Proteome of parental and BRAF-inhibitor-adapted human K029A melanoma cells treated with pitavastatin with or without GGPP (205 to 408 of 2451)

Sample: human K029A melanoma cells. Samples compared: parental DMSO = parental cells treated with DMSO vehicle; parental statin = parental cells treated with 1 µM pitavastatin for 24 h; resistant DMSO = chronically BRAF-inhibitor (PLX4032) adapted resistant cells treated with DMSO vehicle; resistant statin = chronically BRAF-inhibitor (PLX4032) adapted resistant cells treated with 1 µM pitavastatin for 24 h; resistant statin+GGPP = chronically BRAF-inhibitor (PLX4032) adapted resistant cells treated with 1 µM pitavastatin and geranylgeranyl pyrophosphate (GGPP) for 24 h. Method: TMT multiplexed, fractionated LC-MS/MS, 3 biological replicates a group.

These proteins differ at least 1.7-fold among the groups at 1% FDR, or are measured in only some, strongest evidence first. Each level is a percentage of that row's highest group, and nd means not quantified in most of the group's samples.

Gene name	Description	parental DMSO	parental statin	resistant DMSO	resistant statin	resistant statin+GGPP
PRNP	Major prion protein	11	13	64	100	64
ANO1	Anoctamin-1	7	9	70	100	72
CKMT1A	Creatine kinase U-type, mitochondrial	91	100	3	4	3
HDHD3	Haloacid dehalogenase-like hydrolase domain-containing protein 3	94	100	8	10	9
CYB561	Cytochrome b561	7	7	90	100	98
APOE	Apolipoprotein E	87	100	12	18	13
APOBEC3F	DNA dC->dU-editing enzyme APOBEC-3F	10	11	71	100	65
TYR	Tyrosinase	100	92	6	8	7
LIMCH1	LIM and calponin homology domains-containing protein 1	11	12	100	69	84
PPM1H	Protein phosphatase 1H	100	98	10	12	11
FAHD2B	Oxaloacetate tautomerase FAHD2B, mitochondrial	100	98	13	14	13
GPR161	G-protein coupled receptor 161	98	100	9	13	11
SEMA6A	Semaphorin-6A	91	100	6	8	7
SULT1A3	Sulfotransferase 1A3	11	12	77	100	67
COL12A1	Collagen alpha-1(XII) chain	7	8	76	100	66
PAG1	Phosphoprotein associated with glycosphingolipid-enriched microdomains 1	100	92	12	15	14
PLIN4	Perilipin-4	10	10	100	90	89
SHROOM1	Protein Shroom1	6	8	83	100	78
DNM1	Dynamin-1	8	6	97	100	98
COL4A2	Collagen alpha-2(IV) chain	11	11	67	100	51
SHTN1	Shootin-1	100	98	14	15	13
IGFBP4	Insulin-like growth factor-binding protein 4	8	10	53	100	48
IVNS1ABP	Influenza virus NS1A-binding protein	98	100	12	11	15
H1-1	Histone H1.1	12	13	87	75	100
CEACAM1	Cell adhesion molecule CEACAM1	100	86	7	9	8
DKK1	Dickkopf-related protein 1	4	4	65	100	59
ARAP3	Arf-GAP with Rho-GAP domain, ANK repeat and PH domain-containing protein 3	12	11	96	95	100
HERC5	E3 ISG15--protein ligase HERC5	100	98	14	15	14
MITF	Microphthalmia-associated transcription factor	100	99	11	10	11
AKR1C1	Aldo-keto reductase family 1 member C1	10	13	71	100	60
TBC1D16	TBC1 domain family member 16	100	91	7	9	9
KIAA1217	Sickle tail protein homolog	12	12	86	100	79
MAP1B	Microtubule-associated protein 1B	13	15	79	100	70
PLEKHG5	Pleckstrin homology domain-containing family G member 5	11	8	67	100	68
PCDHGB2	Protocadherin gamma-B2	9	9	72	100	76
CTSD	Cathepsin D	100	94	12	14	13
HPDL	4-hydroxyphenylpyruvate dioxygenase-like protein	10	7	100	85	92
CAPS	Calcyphosin	8	10	60	100	62
PPFIBP2	Liprin-beta-2	100	96	5	7	6
SLC27A3	Long-chain fatty acid transport protein 3	94	100	7	11	9
FLRT3	Leucine-rich repeat transmembrane protein FLRT3	11	12	100	96	77
AMOTL1	Angiomotin-like protein 1	13	14	81	100	74
UBL3	Ubiquitin-like protein 3	92	100	12	19	15
CRACR2A	EF-hand calcium-binding domain-containing protein 4B	11	11	100	84	96
LIN28B	Protein lin-28 homolog B	5	3	100	88	90
TMEM132A	Transmembrane protein 132A	10	11	58	100	53
SAGE1	Sarcoma antigen 1	13	14	100	97	92
KRT18	Keratin, type I cytoskeletal 18	14	12	97	100	94
PRXL2A	Peroxiredoxin-like 2A	94	100	14	17	15
CORO2B	Coronin-2B	11	12	83	100	78
GDPD3	Lysophospholipase D GDPD3	10	7	94	100	76
NME4	Nucleoside diphosphate kinase	100	99	5	6	5
LAMA1	Laminin subunit alpha-1	98	100	9	10	11
MTUS1	Microtubule-associated tumor suppressor 1	100	99	9	11	9
MREG	Melanoregulin	97	100	7	8	7
TNFRSF10A	Tumor necrosis factor receptor superfamily member 10A	10	11	92	100	94
STXBP2	Syntaxin-binding protein 2	98	100	10	12	10
EHD3	EH domain-containing protein 3	12	12	100	87	96
AMDHD2	N-acetylglucosamine-6-phosphate deacetylase	100	89	12	11	10
WNK2	Serine/threonine-protein kinase WNK2	100	96	8	8	9
NDRG1	Protein NDRG1	13	13	63	100	65
MICAL1	[F-actin]-monooxygenase MICAL1	100	93	15	18	16
GLIPR1	Glioma pathogenesis-related protein 1	10	11	100	78	96
GPR143	G-protein coupled receptor 143	100	91	7	10	6
ATP1B1	Sodium/potassium-transporting ATPase subunit beta-1	11	12	86	100	91
TAGLN3	Transgelin-3	11	11	78	100	70
GSTM3	Glutathione S-transferase Mu 3	16	15	92	100	85
RAB32	Ras-related protein Rab-32	100	86	8	9	9
SYTL2	Synaptotagmin-like protein 2	100	96	15	21	15
L1CAM	Neural cell adhesion molecule L1	14	17	58	100	66
NCK2	Cytoplasmic protein NCK2	99	100	13	15	14
GK	Glycerol kinase	98	100	15	16	17
SLITRK6	SLIT and NTRK-like protein 6	11	12	88	100	98
NXN	Nucleoredoxin	100	88	6	7	7
MT2A	Metallothionein-2	9	7	92	40	100
SOWAHC	Ankyrin repeat domain-containing protein SOWAHC	100	93	16	16	15
SDC4	Syndecan-4	8	9	25	100	24
CDH2	Cadherin-2	7	7	70	92	100
SYK	Tyrosine-protein kinase SYK	100	99	8	12	11
CXCL1	Growth-regulated alpha protein	8	9	23	100	21
PDE2A	cGMP-dependent 3',5'-cyclic phosphodiesterase	10	10	94	100	77
IGFBP5	Insulin-like growth factor-binding protein 5	6	6	12	100	8
RAP1GAP	Rap1 GTPase-activating protein 1	100	95	12	13	12
KRT8	Keratin, type II cytoskeletal 8	11	6	83	100	85
ASRGL1	Isoaspartyl peptidase/L-asparaginase	100	88	17	16	18
DGKA	Diacylglycerol kinase alpha	16	16	88	100	81
HAPLN1	Hyaluronan and proteoglycan link protein 1	9	9	32	100	33
GM2A	Ganglioside GM2 activator	99	100	15	23	18
MMP2	72 kDa type IV collagenase	4	3	26	100	25
WDFY1	WD repeat and FYVE domain-containing protein 1	100	99	14	17	16
HMGCR	3-hydroxy-3-methylglutaryl-coenzyme A reductase	21	100	9	70	20
FDFT1	Squalene synthase	85	100	14	13	15
IRS2	Insulin receptor substrate 2	18	16	94	93	100
CD99	CD99 antigen	100	97	7	10	11
TRAK2	Trafficking kinesin-binding protein 2	100	95	11	13	13
ATL3	Atlastin-3	14	15	77	100	85
MGLL	Monoglyceride lipase	11	11	84	76	100
NGFR	Tumor necrosis factor receptor superfamily member 16	7	6	62	48	100
BMPR2	Bone morphogenetic protein receptor type-2	86	100	13	17	13
AKAP12	A-kinase anchor protein 12	16	15	68	100	64
HSPA12A	Heat shock 70 kDa protein 12A	100	96	13	14	14
TNFRSF21	Tumor necrosis factor receptor superfamily member 21	13	16	79	100	74
SERPINF1	Pigment epithelium-derived factor	86	100	7	15	11
LRP4	Low-density lipoprotein receptor-related protein 4	90	100	15	18	18
PGAP6	Post-GPI attachment to proteins factor 6	95	100	4	10	6
PTPRF	Receptor-type tyrosine-protein phosphatase F	13	15	88	97	100
AJUBA	LIM domain-containing protein ajuba	16	16	100	56	93
SNCA	Alpha-synuclein	100	97	17	17	17
XAGE1A	X antigen family member 1	13	13	100	66	95
CADM4	Cell adhesion molecule 4	9	11	79	100	92
PIP4K2A	Phosphatidylinositol 5-phosphate 4-kinase type-2 alpha	100	98	14	14	13
DHCR24	Delta(24)-sterol reductase	88	100	15	19	17
IDH1	Isocitrate dehydrogenase [NADP] cytoplasmic	100	97	16	21	17
CXCL8	Interleukin-8	6	6	12	100	8
CAVIN3	Caveolae-associated protein 3	13	14	100	93	90
CLYBL	Citramalyl-CoA lyase, mitochondrial	98	100	13	18	13
TCAF2	TRPM8 channel-associated factor 2	10	9	92	100	91
PRKD3	Serine/threonine-protein kinase D3	100	99	16	18	18
DEF6	Differentially expressed in FDCP 6 homolog	100	95	16	17	16
RAB38	Ras-related protein Rab-38	100	76	9	12	10
CDH3	Cadherin-3	87	100	9	11	9
SLC38A2	Sodium-coupled neutral amino acid symporter 2	16	16	60	100	64
UAP1L1	UDP-N-acetylhexosamine pyrophosphorylase-like protein 1	100	96	15	13	13
SEMA4C	Semaphorin-4C	85	100	17	19	16
PPP1R9A	Neurabin-1	17	17	94	100	86
DNMT3A	DNA (cytosine-5)-methyltransferase 3A	100	100	16	23	16
NLRP2	NACHT, LRR and PYD domains-containing protein 2	98	100	9	10	7
SLC24A5	Sodium/potassium/calcium exchanger 5	95	100	7	6	6
SLC1A4	Neutral amino acid transporter A	89	100	14	27	18
JUNB	Transcription factor JunB	16	16	94	100	78
MSI1	RNA-binding protein Musashi homolog 1	99	100	13	16	12
GYPC	Glycophorin-C	100	88	12	15	15
ALCAM	CD166 antigen	14	15	86	100	100
HOMER3	Homer protein homolog 3	18	17	100	95	90
TP53I3	Quinone oxidoreductase PIG3	17	16	86	100	82
RAB6B	Ras-related protein Rab-6B	89	100	18	22	17
EDNRB	Endothelin receptor type B	92	100	14	26	14
EGFR	Epidermal growth factor receptor	16	18	100	98	98
SH3BP4	SH3 domain-binding protein 4	97	100	20	14	21
EPHX1	Epoxide hydrolase 1	97	100	14	18	15
TMEM164	Transmembrane protein 164	100	96	15	10	12
SEPTIN5	HCG2002594, isoform CRA_c	98	100	19	20	17
FAT1	Protocadherin Fat 1	17	19	58	100	68
COL6A1	Collagen alpha-1(VI) chain	11	13	35	100	31
CAVIN1	Caveolae-associated protein 1	18	19	96	93	100
PLEC	Plectin	18	19	93	100	98
RHBDD3	Rhomboid domain-containing protein 3	99	100	15	19	18
L1RE1	LINE-1 retrotransposable element ORF1 protein	14	15	100	91	91
STX7	Syntaxin-7	99	100	15	19	16
MGST1	Microsomal glutathione S-transferase 1	16	14	100	97	96
SCARB1	Scavenger receptor class B member 1	96	100	19	18	20
BCL9L	B-cell CLL/lymphoma 9-like protein	17	16	100	86	91
EBF3	Transcription factor COE3	5	7	97	100	95
TOM1	Target of Myb1 membrane trafficking protein	100	95	19	22	18
SETX	Probable helicase senataxin	93	100	18	17	17
TFAP2A	Transcription factor AP-2 alpha (Activating enhancer binding protein 2 alpha), isoform CRA_c	97	100	10	8	11
ATOX1	Copper transport protein ATOX1	100	93	18	21	19
MT1X	Metallothionein-1X	21	17	87	65	100
CASP10	Caspase-10	100	94	16	16	16
DCUN1D5	DCN1-like protein 5	12	14	100	99	97
GNPTAB	N-acetylglucosamine-1-phosphotransferase subunits alpha/beta	88	100	13	17	14
MRC2	C-type mannose receptor 2	10	13	74	100	73
SUOX	Sulfite oxidase, mitochondrial	15	12	82	100	79
RHOB	Rho-related GTP-binding protein RhoB	18	27	15	100	14
TGFB1	Transforming growth factor beta-1 proprotein	13	14	76	100	75
S100A6	Protein S100-A6	12	11	77	100	89
TDRD7	Tudor domain-containing protein 7	100	96	19	22	21
PMEPA1	Protein TMEPAI	11	14	68	100	56
RLBP1	Retinaldehyde-binding protein 1	100	84	17	17	13
CEP131	Centrosomal protein of 131 kDa	99	100	19	23	22
FAM83H	Protein FAM83H	93	100	10	14	11
SEMA3C	Semaphorin-3C	15	15	53	100	63
FAH	Fumarylacetoacetase	100	93	18	18	18
EPHA7	Ephrin type-A receptor 7	11	14	63	100	50
SQLE	Squalene monooxygenase	67	100	18	21	33
GAP43	Neuromodulin	4	5	82	100	54
DPYD	Dihydropyrimidine dehydrogenase [NADP(+)]	9	9	93	75	100
RNASEK-C17orf49	RNASEK-C17orf49 readthrough	18	21	50	100	49
UBASH3B	Ubiquitin-associated and SH3 domain-containing protein B	18	16	99	86	100
CLCN7	H(+)/Cl(-) exchange transporter 7	98	100	18	20	19
ANKRD44	Serine/threonine-protein phosphatase 6 regulatory ankyrin repeat subunit B	100	95	17	19	18
TATDN1	Putative deoxyribonuclease TATDN1	20	20	100	83	89
OAS1	2'-5'-oligoadenylate synthase 1	100	70	19	15	16
HMGCS1	Hydroxymethylglutaryl-CoA synthase, cytoplasmic	72	100	25	19	27
IGSF3	Immunoglobulin superfamily member 3	84	100	19	33	20
ANK3	Ankyrin-3	17	17	63	100	59
COL9A3	Collagen alpha-3(IX) chain	16	16	47	100	28
DPP7	Dipeptidyl peptidase 2	100	94	19	18	16
SLC5A3	Sodium/myo-inositol cotransporter	14	15	66	100	51
IDH2	Isocitrate dehydrogenase [NADP], mitochondrial	100	99	19	26	21
MSI2	RNA-binding protein Musashi homolog 2	100	96	20	26	21
LAMC1	Laminin subunit gamma-1	20	21	72	100	70
EHHADH	Peroxisomal bifunctional enzyme	99	100	20	28	22
CTSZ	Cathepsin Z	100	99	19	21	18
P3H3	Prolyl 3-hydroxylase 3	18	21	97	99	100
MSANTD3	Myb/SANT-like DNA-binding domain-containing protein 3	100	91	13	12	17
ALPP	Alkaline phosphatase, placental type	10	9	87	100	76
LIMA1	LIM domain and actin-binding protein 1	100	96	27	20	29
ZEB1	Zinc finger E-box-binding homeobox 1	18	18	95	100	95
APLP2	Amyloid beta precursor like protein 2	19	22	38	100	38
ENO2	Gamma-enolase	100	94	22	25	21
CORO1A	Coronin-1A	21	22	90	100	94
EPHA2	Ephrin type-A receptor 2	21	21	92	83	100
TESK2	Dual specificity testis-specific protein kinase 2	96	100	12	17	13